Title: Metabolite levels in Plasmodium falciparum trophozoite-infected red blood cells untreated or briefly exposed to atovaquone or CK-2-68

Red blood cells infected with trophozoite-stage Plasmodium falciparum were magnetically purified from culture and exposed for 2.5 hours to ten times the inhibitory concentration of atovaquone or CK-2-68, or left untreated. Polar metabolites were then extracted and measured by reversed-phase LC-MS in negative ion mode. Atovaquone inhibits the parasite's mitochondrial cytochrome bc1 complex. CK-2-68 was developed as an inhibitor of the type II NADH dehydrogenase, but its atovaquone-like metabolic effect here points instead to cytochrome bc1 as its target. In blood-stage parasites the main essential job of this respiratory chain is to reoxidise ubiquinone for dihydroorotate dehydrogenase, an enzyme of de novo pyrimidine synthesis.

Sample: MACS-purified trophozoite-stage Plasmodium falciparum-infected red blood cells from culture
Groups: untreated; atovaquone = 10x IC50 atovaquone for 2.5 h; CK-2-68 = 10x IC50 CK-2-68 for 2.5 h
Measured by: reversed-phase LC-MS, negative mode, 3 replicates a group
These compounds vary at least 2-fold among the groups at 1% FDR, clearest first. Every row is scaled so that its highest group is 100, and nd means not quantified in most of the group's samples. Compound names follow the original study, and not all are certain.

Dihydroorotic acid: untreated = 2, atovaquone = 87, CK-2-68 = 100; N-Carbamoylaspartic acid: untreated = 8, atovaquone = 99, CK-2-68 = 100; XMP: untreated = 100, atovaquone = 13, CK-2-68 = 22; UTP: untreated = 100, atovaquone = 25, CK-2-68 = 26; Aconitic acid: untreated = 100, atovaquone = 35, CK-2-68 = 43; GMP: untreated = 31, atovaquone = 100, CK-2-68 = 69; UMP: untreated = 100, atovaquone = 69, CK-2-68 = 39; UDP: untreated = 100, atovaquone = 59, CK-2-68 = 37; GDP: untreated = 39, atovaquone = 100, CK-2-68 = 75; dGMP or AMP: untreated = 34, atovaquone = 100, CK-2-68 = 71; Phenylalanine: untreated = 100, atovaquone = 42, CK-2-68 = 69; dTDP: untreated = 100, atovaquone = 70, CK-2-68 = 45; Pyroglutamic acid: untreated = 100, atovaquone = 47, CK-2-68 = 62.

Dihydroorotate and N-carbamoylaspartate, the two intermediates just upstream of dihydroorotate dehydrogenase, are low without drug and near their maximum after either inhibitor. Downstream pyrimidine nucleotides such as UTP, UMP, UDP and dTDP are highest in untreated cells. This fits a blockade of pyrimidine synthesis at that step. The samples are whole infected red cells, so host erythrocyte metabolites contribute to every measurement.